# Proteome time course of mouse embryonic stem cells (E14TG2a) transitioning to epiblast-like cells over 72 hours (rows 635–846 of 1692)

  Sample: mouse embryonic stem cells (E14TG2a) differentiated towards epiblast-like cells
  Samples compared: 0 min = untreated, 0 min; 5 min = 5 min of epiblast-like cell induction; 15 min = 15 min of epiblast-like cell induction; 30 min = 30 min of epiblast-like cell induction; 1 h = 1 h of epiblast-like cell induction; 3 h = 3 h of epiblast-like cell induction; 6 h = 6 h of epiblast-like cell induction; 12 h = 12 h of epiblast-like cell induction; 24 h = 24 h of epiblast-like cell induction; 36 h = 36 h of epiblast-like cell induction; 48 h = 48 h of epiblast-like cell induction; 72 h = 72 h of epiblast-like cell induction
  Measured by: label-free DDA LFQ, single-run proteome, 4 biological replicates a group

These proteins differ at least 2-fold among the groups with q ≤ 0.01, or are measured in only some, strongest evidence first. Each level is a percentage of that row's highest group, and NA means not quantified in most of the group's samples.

| Gene name | 0 min | 5 min | 15 min | 30 min | 1 h | 3 h | 6 h | 12 h | 24 h | 36 h | 48 h | 72 h |
| --- | --- | --- | --- | --- | --- | --- | --- | --- | --- | --- | --- | --- |
| Bex1/Bex2 | NA | NA | NA | NA | NA | 21 | 54 | 100 | 32 | 13 | NA | NA |
| Nodal | 15 | 17 | 15 | 16 | 19 | 32 | 61 | 45 | 44 | 32 | 62 | 100 |
| Msi1 | 89 | 100 | 100 | 94 | 85 | 91 | 82 | 58 | 40 | 22 | 42 | 71 |
| Etnk1 | 59 | 52 | 52 | 54 | 57 | 73 | 85 | 100 | 91 | 75 | 39 | 31 |
| Hscb | 100 | 99 | 95 | 76 | 77 | 92 | 89 | 62 | 62 | 41 | 48 | 31 |
| Sparc | 17 | 12 | 10 | 6 | 12 | 83 | 100 | 86 | 20 | 10 | 8 | 11 |
| Enah | 67 | 76 | 70 | 63 | 65 | 68 | 70 | 86 | 97 | 100 | 82 | 48 |
| Csrp1 | 85 | 92 | 90 | 86 | 94 | 89 | 100 | 91 | 59 | 48 | 37 | 45 |
| Bin2 | 100 | 90 | 98 | 99 | 83 | 97 | 91 | 86 | 76 | 53 | 53 | 29 |
| Calu | 92 | 96 | 95 | 89 | 89 | 100 | 91 | 79 | 68 | 54 | 51 | 47 |
| Ggh | 73 | 100 | 91 | 86 | 88 | 83 | 79 | 76 | 61 | 46 | 35 | 24 |
| Znf593 | 47 | 44 | 43 | 51 | 42 | 42 | 42 | 56 | 81 | 100 | 73 | 59 |
| Flot2 | 96 | 97 | 88 | 74 | 81 | 94 | 84 | 75 | 66 | 32 | 49 | 100 |
| Acot1 | 37 | 37 | 38 | 44 | 38 | 41 | 38 | 40 | 43 | 54 | 70 | 100 |
| Mmp25 | NA | NA | 8 | NA | NA | NA | NA | NA | 10 | 31 | 56 | 100 |
| Usf1 | 42 | 40 | 42 | 42 | 46 | 30 | 29 | 48 | 62 | 82 | 100 | 67 |
| Srd5a3 | 73 | 100 | 82 | 84 | 77 | 95 | 88 | 65 | 48 | 36 | 27 | 31 |
| Impa1 | 92 | 97 | 92 | 100 | 96 | 94 | 88 | 91 | 82 | 71 | 57 | 44 |
| Fnbp1 | 79 | 85 | 85 | 100 | 92 | 85 | 95 | 89 | 75 | 76 | 52 | 34 |
| Aldh3a2 | 97 | 91 | 100 | 92 | 93 | 89 | 81 | 77 | 73 | 51 | 53 | 40 |
| Kdm4c | 65 | 61 | 65 | 52 | 38 | 22 | 18 | 50 | 100 | 72 | 94 | 69 |
| Ralb | 96 | 83 | 80 | 92 | 85 | 93 | 100 | 59 | 44 | 19 | 20 | 43 |
| Thbs1 | NA | 14 | 19 | 100 | 93 | NA | 43 | 16 | 21 | 11 | NA | NA |
| Gtf2i | 57 | 58 | 59 | 56 | 54 | 56 | 50 | 49 | 54 | 49 | 58 | 100 |
| Phf11 | 87 | 87 | 91 | 100 | 94 | 91 | 83 | 79 | 87 | 59 | 27 | NA |
| Vat1 | 93 | 100 | 92 | 88 | 88 | 95 | 93 | 81 | 63 | 51 | 48 | 44 |
| Heatr3 | 52 | 51 | 48 | 50 | 50 | 48 | 56 | 59 | 71 | 81 | 81 | 100 |
| Hspb8 | 81 | 87 | 88 | 80 | 100 | 77 | 70 | 49 | 17 | 15 | 12 | 27 |
| Nid2 | 37 | 30 | 33 | 28 | 34 | 49 | 79 | 100 | 72 | 47 | 37 | 46 |
| Gstm2 | 100 | 97 | 94 | 86 | 88 | 91 | 92 | 89 | 83 | 68 | 65 | 45 |
| Traf3ip3 | 78 | 95 | 85 | 100 | 71 | 83 | 99 | 78 | 42 | 38 | 16 | NA |
| Zmym3 | 68 | 86 | 86 | 98 | 100 | 94 | 77 | 82 | 93 | 49 | 28 | 23 |
| Sirt1 | 66 | 61 | 63 | 67 | 66 | 78 | 82 | 100 | 91 | 68 | 51 | 36 |
| Tmtc3 | 98 | 100 | 89 | 87 | 92 | 89 | 86 | 83 | 79 | 63 | 54 | 41 |
| Nxn | 42 | 42 | 40 | 46 | 45 | 42 | 39 | 37 | 47 | 48 | 69 | 100 |
| Pask | 50 | 44 | 45 | 47 | 44 | 44 | 47 | 54 | 73 | 96 | 100 | 92 |
| Znf512 | 46 | 44 | 48 | 44 | 39 | 45 | 40 | 41 | 51 | 56 | 72 | 100 |
| Rasa4 | 71 | 72 | 81 | 97 | 100 | 83 | 60 | 40 | 39 | 19 | 25 | 10 |
| Zswim3 | 65 | 72 | 69 | 100 | 80 | 61 | 92 | 58 | 68 | 22 | 22 | NA |
| Dhtkd1 | 91 | 93 | 93 | 94 | 94 | 100 | 89 | 79 | 71 | 53 | 51 | 45 |
| Galc | 70 | 100 | 94 | 81 | 84 | 80 | 91 | 64 | 41 | 21 | 34 | 46 |
| Septin8 | 76 | 89 | 100 | 80 | 86 | 83 | 87 | 73 | 49 | 30 | 25 | 23 |
| Fbxl12 | 47 | 100 | 66 | 42 | 41 | 57 | 47 | 18 | 13 | 23 | 27 | 44 |
| Naxe | 94 | 90 | 86 | 99 | 100 | 88 | 94 | 80 | 74 | 59 | 48 | 51 |
| Gk5 | 29 | 45 | 33 | 42 | 46 | 41 | 43 | 89 | 100 | 92 | 75 | 20 |
| St14 | 100 | 99 | 78 | 36 | 15 | 37 | 40 | 66 | 68 | 76 | 45 | 39 |
| Lnpep | 96 | 98 | 100 | 98 | 91 | 99 | 89 | 91 | 84 | 63 | 54 | 41 |
| Nup210 | 92 | 92 | 100 | 86 | 81 | 91 | 88 | 74 | 60 | 49 | 53 | 58 |
| Glul | 48 | 49 | 46 | 49 | 47 | 41 | 46 | 84 | 100 | 60 | 41 | 43 |
| Rdh11 | 29 | 30 | 34 | 32 | 33 | 32 | 35 | 31 | 38 | 40 | 62 | 100 |
| Capns1 | 79 | 89 | 84 | 84 | 88 | 88 | 100 | 90 | 72 | 57 | 40 | 49 |
| Txlng | 51 | 54 | 52 | 47 | 52 | 57 | 58 | 72 | 74 | 100 | 93 | 80 |
| Srpk1 | 51 | 50 | 52 | 60 | 60 | 49 | 52 | 56 | 70 | 90 | 100 | 93 |
| Tor1aip2 | 79 | 92 | 100 | 87 | 92 | 92 | 82 | 67 | 57 | 48 | 51 | 43 |
| Hs1bp3 | 87 | 98 | 97 | 95 | 100 | 91 | 89 | 69 | 61 | 52 | 47 | 58 |
| Atp6ap2 | 97 | 95 | 98 | 83 | 85 | 100 | 100 | 72 | 53 | 45 | 40 | 46 |
| Uhrf1 | 46 | 44 | 44 | 39 | 42 | 43 | 40 | 52 | 60 | 92 | 81 | 100 |
| Necap1 | 88 | 86 | 87 | 87 | 91 | 96 | 100 | 98 | 77 | 70 | 57 | 44 |
| Ampd2 | 42 | 42 | 38 | 38 | 36 | 39 | 36 | 50 | 64 | 78 | 100 | 87 |
| G3bp2 | 50 | 49 | 46 | 57 | 62 | 53 | 66 | 84 | 91 | 100 | 82 | 72 |
| Ttc39b | 90 | 85 | 84 | 84 | 88 | 100 | 99 | 90 | 83 | 68 | 58 | 38 |
| Nipsnap3b | 93 | 100 | 87 | 89 | 93 | 98 | 78 | 79 | 61 | 45 | 40 | 34 |
| Memo1 | 43 | 48 | 47 | 55 | 48 | 57 | 51 | 60 | 85 | 98 | 100 | 79 |
| Dppa2 | 58 | 55 | 58 | 54 | 64 | 49 | 54 | 79 | 100 | 87 | 74 | 33 |
| Setd7 | 13 | 14 | 14 | 18 | 14 | NA | 13 | 10 | 7 | 11 | 19 | 100 |
| Eci2 | 91 | 88 | 100 | 87 | 73 | 95 | 88 | 72 | 64 | 49 | 42 | 39 |
| C130073F10Rik | 69 | 99 | 99 | 100 | 97 | 89 | 79 | 58 | 41 | 25 | 26 | 27 |
| Sri | 97 | 98 | 100 | 71 | 78 | 87 | 92 | 92 | 79 | 65 | 43 | 35 |
| Lxn | 77 | 92 | 90 | 100 | 84 | 84 | 69 | 60 | 52 | 73 | 78 | 24 |
| Terf2ip | 100 | 75 | 91 | 96 | 85 | 76 | 77 | 48 | 23 | 32 | 19 | 26 |
| Racgap1 | 54 | 42 | 39 | 49 | 47 | 38 | 51 | 66 | 90 | 96 | 100 | 97 |
| Tk1 | 49 | 47 | 48 | 54 | 50 | 42 | 37 | 43 | 72 | 83 | 100 | 60 |
| Atad2 | 95 | 95 | 100 | 88 | 87 | 98 | 93 | 93 | 64 | 52 | 45 | 63 |
| Ahdc1 | 49 | 48 | 47 | 37 | 39 | 44 | 35 | 51 | 61 | 78 | 83 | 100 |
| Sccpdh | 100 | 95 | 98 | 89 | 84 | 89 | 96 | 96 | 91 | 56 | 49 | 35 |
| Slc12a2 | 79 | 78 | 78 | 70 | 28 | 35 | 49 | 63 | 81 | 100 | 93 | 84 |
| Mettl13 | 28 | 31 | 25 | 20 | 43 | 34 | 32 | 37 | 40 | 52 | 63 | 100 |
| Rida | 49 | 47 | 50 | 50 | 56 | 52 | 47 | 44 | 42 | 50 | 71 | 100 |
| Ergic1 | 100 | 82 | 94 | 86 | 83 | 84 | 82 | 75 | 65 | 42 | 38 | 55 |
| Tst | 85 | 82 | 86 | 80 | 79 | 80 | 79 | 100 | 92 | 55 | 49 | 41 |
| Aamdc | 96 | 100 | 97 | 81 | 98 | 97 | 98 | 66 | 64 | 33 | 30 | NA |
| Zfp975 | 100 | 96 | 90 | 87 | 79 | 89 | 84 | 83 | 84 | 75 | 64 | 33 |
| Arhgap17 | 95 | 100 | 100 | 100 | 91 | 95 | 96 | 82 | 64 | 58 | 50 | 46 |
| Cthrc1 | NA | NA | NA | NA | NA | NA | NA | NA | 10 | 58 | 100 | 75 |
| Mroh1 | 94 | 89 | 97 | 73 | 80 | 100 | 97 | 58 | 42 | 23 | 23 | 51 |
| Gcat | 95 | 91 | 100 | 93 | 88 | 94 | 86 | 73 | 56 | 45 | 54 | 64 |
| Slc39a10 | 53 | 49 | 39 | 38 | 30 | 34 | 47 | 53 | 71 | 68 | 100 | 100 |
| Xlr5a | 20 | 17 | 16 | 14 | 9 | 18 | 13 | 19 | 42 | 100 | 48 | 9 |
| Adprh | 100 | 96 | 97 | 89 | 87 | 96 | 93 | 91 | 98 | 90 | 69 | 46 |
| Znf423 | 18 | NA | NA | 19 | NA | NA | NA | 54 | 100 | 83 | 61 | 45 |
| Gprasp1 | 13 | 18 | 13 | 22 | 18 | 25 | 21 | 53 | 100 | 61 | 17 | 25 |
| Mea1 | 30 | 38 | 34 | 28 | 43 | 38 | 38 | 47 | 59 | 92 | 100 | 91 |
| Golga4 | 70 | 68 | 64 | 58 | 65 | 67 | 63 | 93 | 100 | 60 | 39 | 33 |
| Znf428 | 63 | 59 | 55 | 59 | 67 | 60 | 62 | 85 | 100 | 99 | 62 | 33 |
| Pgap1 | 32 | 41 | 38 | 32 | 34 | 42 | 45 | 43 | 63 | 91 | 100 | 74 |
| Hibadh | 90 | 97 | 99 | 86 | 86 | 95 | 100 | 83 | 70 | 49 | 39 | 52 |
| Zfp998 | 90 | 100 | 87 | 69 | 70 | 74 | 68 | 88 | 78 | 93 | 62 | 19 |
| Gm9 | 62 | 46 | 47 | 52 | 56 | 45 | 46 | 59 | 82 | 100 | 97 | 24 |
| Ldhb | 100 | 98 | 100 | 89 | 84 | 91 | 92 | 87 | 79 | 59 | 58 | 41 |
| Stk38 | 90 | 97 | 91 | 98 | 92 | 100 | 84 | 91 | 75 | 55 | 50 | 49 |
| Atp2b1 | 96 | 100 | 91 | 89 | 84 | 86 | 87 | 83 | 64 | 48 | 54 | 61 |
| Gng2 | NA | NA | NA | NA | 16 | NA | 19 | NA | 67 | 86 | 86 | 100 |
| Sqstm1 | 50 | 40 | 41 | 57 | 47 | 100 | 85 | 63 | 72 | 93 | 55 | 58 |
| Map7d1 | 32 | 34 | 24 | 29 | 26 | 30 | 34 | 57 | 66 | 61 | 80 | 100 |
| Plk1 | 49 | 49 | 45 | 58 | 57 | 59 | 72 | 66 | 91 | 100 | 95 | 92 |
| Mcee | 87 | 91 | 100 | 77 | 81 | 79 | 65 | 68 | 53 | 29 | 39 | 35 |
| Zfp292 | 90 | 78 | 100 | 77 | 70 | 81 | 70 | 59 | 55 | 34 | 27 | 31 |
| Brd7 | 46 | 54 | 55 | 42 | 42 | 46 | 50 | 46 | 43 | 53 | 74 | 100 |
| Hjurp | 29 | 41 | 38 | 46 | 43 | 46 | 43 | 53 | 70 | 100 | 93 | 72 |
| Arid1b | 76 | 93 | 100 | 78 | 82 | 93 | 85 | 66 | 59 | 27 | 37 | 53 |
| Cep170b | 26 | 24 | 22 | 15 | 23 | 19 | 25 | 19 | 34 | 35 | 47 | 100 |
| Tbc1d10b | 89 | 86 | 81 | 84 | 82 | 76 | 73 | 100 | 80 | 57 | 48 | 40 |
| Erlin2 | 99 | 93 | 100 | 98 | 94 | 98 | 91 | 81 | 76 | 54 | 48 | 50 |
| Stat2 | 95 | 90 | 91 | 96 | 100 | 79 | 68 | 62 | 61 | 32 | 31 | 54 |
| Calb2 | 100 | 87 | 88 | 60 | 70 | 81 | 93 | 55 | 25 | 25 | NA | NA |
| Asph | 94 | 98 | 100 | 86 | 89 | 95 | 85 | 82 | 59 | 49 | 53 | 63 |
| Ogfr | 49 | 48 | 47 | 44 | 45 | 45 | 45 | 45 | 41 | 58 | 73 | 100 |
| Fahd2a | 74 | 74 | 91 | 88 | 57 | 67 | 100 | 64 | 52 | 28 | 30 | 47 |
| Pir | 56 | 52 | 48 | 55 | 53 | 53 | 46 | 46 | 61 | 83 | 89 | 100 |
| Dmd | 91 | 99 | 88 | 98 | 100 | 99 | 94 | 78 | 70 | 61 | 48 | 50 |
| Ifrd2 | 64 | 62 | 60 | 63 | 60 | 57 | 48 | 37 | 40 | 48 | 75 | 100 |
| Rab34 | 36 | 21 | 30 | 22 | 26 | 24 | 31 | 36 | 49 | 63 | 80 | 100 |
| Slc7a5 | 44 | 46 | 39 | 32 | 37 | 33 | 37 | 34 | 37 | 37 | 65 | 100 |
| Dnm2 | 86 | 86 | 81 | 100 | 97 | 89 | 82 | 84 | 77 | 59 | 51 | 50 |
| Cchcr1 | 8 | 28 | 29 | 78 | 64 | 100 | 33 | 19 | 16 | 23 | 24 | 16 |
| Ptpn6 | 100 | 97 | 88 | 88 | 85 | 90 | 87 | 87 | 76 | 45 | 44 | 48 |
| Pla2g15 | 95 | 90 | 100 | 70 | 89 | 82 | 79 | 66 | 49 | 28 | 33 | 41 |
| Smarca1 | 20 | 15 | 27 | 9 | 11 | 17 | 59 | 28 | 14 | 56 | 62 | 100 |
| Plcb3 | 87 | 93 | 90 | 100 | 98 | 88 | 85 | 74 | 74 | 49 | 45 | 47 |
| Sema4b | 27 | 24 | 27 | 27 | 27 | 75 | 96 | 100 | 64 | 34 | 29 | 17 |
| Vcl | 50 | 51 | 49 | 53 | 53 | 57 | 63 | 65 | 66 | 77 | 76 | 100 |
| Qprt | 56 | 54 | 53 | 32 | 41 | 52 | 37 | 38 | 40 | 27 | 73 | 100 |
| Them6 | 32 | 35 | 34 | NA | 33 | 34 | 32 | 24 | 41 | 74 | 100 | 83 |
| Stk4 | 51 | 52 | 45 | 52 | 49 | 49 | 53 | 56 | 78 | 100 | 91 | 95 |
| Atp6v0d1 | 95 | 93 | 98 | 88 | 91 | 100 | 90 | 76 | 61 | 55 | 49 | 62 |
| Arrdc1 | NA | 13 | NA | NA | NA | NA | NA | NA | 29 | 42 | 72 | 100 |
| Smarcd2 | 82 | 100 | 95 | 83 | 84 | 83 | 77 | 69 | 54 | 35 | 56 | 81 |
| Sox2 | 95 | 90 | 92 | 80 | 77 | 100 | 84 | 93 | 81 | 44 | 25 | 26 |
| Rbpms2 | 51 | 52 | 54 | 53 | 47 | 58 | 59 | 65 | 72 | 100 | 99 | 89 |
| Ndufaf5 | 100 | 82 | 94 | 97 | 95 | 85 | 78 | 72 | 59 | 28 | 47 | 52 |
| Bclaf3 | 94 | 87 | 91 | 84 | 56 | 84 | 98 | 100 | 89 | 66 | 57 | 30 |
| Mkln1 | 29 | 39 | 35 | 35 | 35 | 34 | 54 | 70 | 80 | 100 | 88 | 75 |
| Slc44a1 | 94 | 90 | 87 | 84 | 81 | 84 | 79 | 100 | 82 | 48 | 29 | 28 |
| Arrb2 | 31 | 35 | 35 | 31 | 34 | 35 | 31 | 40 | 45 | 46 | 62 | 100 |
| Man2b1 | 91 | 89 | 100 | 80 | 80 | 90 | 79 | 67 | 63 | 47 | 39 | 35 |
| Mta3 | 55 | 49 | 54 | 52 | 52 | 52 | 49 | 55 | 75 | 92 | 100 | 66 |
| Man2a1 | 80 | 78 | 84 | 92 | 100 | 81 | 60 | 56 | 46 | 36 | 41 | 40 |
| Ugdh | 58 | 63 | 58 | 68 | 67 | 62 | 56 | 48 | 60 | 90 | 100 | 59 |
| Dok1 | 71 | 63 | 69 | 71 | 65 | 64 | 77 | 100 | 75 | 38 | 34 | 19 |
| Ybx2 | NA | NA | NA | NA | NA | NA | NA | 11 | NA | 13 | 44 | 100 |
| Eppk1 | 15 | 16 | 19 | 10 | 24 | 26 | 13 | 18 | 19 | 12 | 12 | 100 |
| Stag2 | 49 | 50 | 51 | 51 | 49 | 45 | 49 | 58 | 72 | 93 | 100 | 94 |
| Ydjc | 33 | 41 | 33 | 28 | 36 | 48 | 37 | 44 | 80 | 100 | 87 | 91 |
| Smtn | 13 | 15 | 12 | 26 | 26 | 14 | 43 | 63 | 100 | 39 | 32 | 42 |
| Fcsk | 96 | 100 | 97 | 96 | 93 | 94 | 91 | 87 | 82 | 29 | 38 | 87 |
| Ldb1 | 30 | 35 | 19 | 21 | 15 | 19 | 14 | 18 | 42 | 67 | 100 | 98 |
| Ftl1 | 89 | 92 | 90 | 82 | 86 | 99 | 88 | 100 | 89 | 69 | 40 | 41 |
| Qki | 83 | 86 | 89 | 80 | 83 | 100 | 91 | 79 | 65 | 53 | 53 | 47 |
| Kif11 | 48 | 47 | 47 | 50 | 51 | 59 | 63 | 67 | 84 | 100 | 80 | 68 |
| Acyp1 | 100 | 96 | 98 | 97 | 95 | 95 | 93 | 78 | 65 | 47 | 58 | 83 |
| Pkp4 | 100 | 97 | 87 | 81 | 67 | 83 | 85 | 84 | 66 | 39 | 34 | 56 |
| Gpx1 | 77 | 86 | 83 | 99 | 88 | 95 | 88 | 97 | 100 | 88 | 71 | 49 |
| Trim5 | 34 | 45 | 46 | 35 | 25 | 38 | 41 | 47 | 83 | 100 | 99 | 80 |
| Mycbp | 43 | 46 | 46 | 45 | 41 | 44 | 45 | 50 | 62 | 75 | 82 | 100 |
| Exoc6b | 87 | 73 | 75 | 70 | 71 | 83 | 100 | 78 | 59 | 38 | 23 | 35 |
| B4galt6 | 65 | 68 | 63 | 51 | 62 | 78 | 100 | 48 | 30 | NA | NA | 22 |
| Aldh6a1 | 93 | 87 | 100 | 81 | 80 | 88 | 85 | 84 | 73 | 60 | 48 | 43 |
| Aen | 60 | 49 | 48 | 40 | 45 | 57 | 59 | 70 | 72 | 95 | 100 | 95 |
| Zbtb10 | 86 | 77 | 100 | 57 | 62 | 69 | 62 | 31 | 20 | 25 | 22 | 22 |
| Ttc28 | 99 | 100 | 63 | 51 | 53 | 86 | 70 | 39 | 26 | 27 | 50 | 11 |
| Plscr1 | 72 | 86 | 87 | 56 | 76 | 73 | 97 | 100 | 73 | 24 | 29 | 26 |
| Klf4 | 89 | 100 | 86 | 74 | 91 | 75 | 52 | 30 | NA | NA | NA | NA |
| Tm7sf3 | 78 | 92 | 94 | 90 | 100 | 90 | 79 | 76 | 71 | 49 | 37 | 31 |
| Prcp | 88 | 79 | 82 | 97 | 100 | 91 | 85 | 73 | 59 | 48 | 44 | 43 |
| Tnip1 | 71 | 73 | 70 | 96 | 100 | 82 | 69 | 68 | 65 | 49 | 42 | 22 |
| Nap1l1 | 50 | 48 | 49 | 56 | 50 | 49 | 56 | 67 | 74 | 93 | 100 | 91 |
| Casp7 | 100 | 70 | 80 | 77 | 73 | 86 | 74 | 75 | 52 | 39 | 39 | 41 |
| Dars2 | 53 | 50 | 52 | 41 | 43 | 48 | 49 | 48 | 45 | 47 | 62 | 100 |
| Pitpnb | 57 | 52 | 51 | 55 | 50 | 54 | 53 | 51 | 59 | 69 | 91 | 100 |
| Grhpr | 100 | 98 | 98 | 94 | 97 | 94 | 86 | 75 | 64 | 49 | 57 | 69 |
| Hmgcl | 88 | 100 | 92 | 80 | 79 | 88 | 82 | 71 | 60 | 48 | 46 | 54 |
| Ccnb2 | 29 | 31 | 31 | 28 | 28 | 37 | 41 | 100 | 99 | 76 | 52 | 58 |
| Abcd3 | 93 | 94 | 100 | 96 | 89 | 95 | 88 | 92 | 90 | 68 | 56 | 46 |
| Timm21 | 20 | 33 | 20 | 24 | 27 | 21 | 17 | 37 | 73 | 87 | 64 | 100 |
| P4ha1 | 99 | 94 | 100 | 88 | 97 | 85 | 78 | 64 | 71 | 32 | 41 | 48 |
| Cstb | 94 | 94 | 99 | 91 | 98 | 100 | 94 | 82 | 74 | 55 | 58 | 43 |
| Tfap2c | 97 | 78 | 100 | 79 | 73 | 74 | 35 | 25 | 37 | 57 | 64 | 70 |
| Cdca7 | 29 | 31 | 31 | 38 | 35 | 30 | 41 | 68 | 75 | 100 | 40 | 21 |
| Tradd | 92 | 100 | 97 | 85 | 90 | 77 | 77 | 85 | 85 | 27 | NA | 31 |
| Glmp | 98 | 87 | 100 | 82 | 88 | 79 | 81 | 67 | 46 | 39 | 34 | 34 |
| Irf2bp2 | 87 | 89 | 89 | 74 | 72 | 86 | 100 | 90 | 68 | 50 | 38 | 37 |
| Agrn | 19 | 17 | 13 | 17 | 18 | 29 | 43 | 100 | 72 | 45 | 30 | 32 |
| Pabpc4 | 53 | 56 | 52 | 54 | 51 | 53 | 50 | 52 | 56 | 74 | 86 | 100 |
| Hnrnph3 | 50 | 48 | 51 | 45 | 43 | 46 | 43 | 44 | 47 | 51 | 72 | 100 |
| Eif1ad | 51 | 42 | 44 | 39 | 31 | 46 | 48 | 63 | 73 | 100 | 99 | 70 |
| Raet1a/Raet1b | 45 | 22 | 27 | 29 | 28 | 19 | 24 | 50 | 66 | 100 | 67 | 23 |
| Csad | 100 | 96 | 89 | 75 | 85 | 89 | 90 | 71 | 94 | 52 | 38 | 30 |
| Pccb | 93 | 100 | 97 | 92 | 84 | 90 | 90 | 80 | 72 | 50 | 56 | 55 |
| Lamp2 | 95 | 100 | 89 | 82 | 75 | 77 | 75 | 52 | 35 | 36 | 37 | 52 |
| Ank3 | 77 | 84 | 79 | 64 | 66 | 74 | 73 | 70 | 57 | 37 | 37 | 100 |
| Rilpl1 | 24 | 18 | 23 | 26 | 19 | 17 | 17 | 19 | 34 | 18 | 38 | 100 |
| Obscn | 35 | 49 | 57 | 100 | 77 | 72 | 43 | 31 | 33 | 24 | 35 | 49 |
| Cdc20 | 27 | 28 | 22 | 45 | 38 | 43 | 65 | 88 | 100 | 91 | 65 | 56 |
| Hip1 | 52 | 57 | 53 | 51 | 51 | 53 | 54 | 49 | 40 | 57 | 79 | 100 |
| Fancd2 | 50 | 50 | 46 | 47 | 46 | 49 | 44 | 61 | 61 | 84 | 76 | 100 |
| Inppl1 | 53 | 55 | 51 | 53 | 49 | 54 | 54 | 57 | 72 | 80 | 95 | 100 |
| Arhgef2 | 53 | 53 | 48 | 55 | 52 | 49 | 51 | 61 | 57 | 59 | 71 | 100 |
| Lonp2 | 62 | 71 | 79 | 84 | 81 | 73 | 81 | 100 | 82 | 59 | 38 | 40 |
| Endog | 29 | 34 | 24 | 34 | 59 | 22 | 26 | 27 | 53 | 100 | 50 | 21 |
| Ppox | 95 | 92 | 100 | 86 | 93 | 96 | 81 | 83 | 79 | 45 | 39 | 54 |
| Dst | 100 | 94 | 93 | 80 | 78 | 97 | 94 | 85 | 69 | 55 | 46 | 72 |
| Dnaaf5 | 58 | 56 | 53 | 56 | 56 | 48 | 53 | 63 | 73 | 96 | 100 | 86 |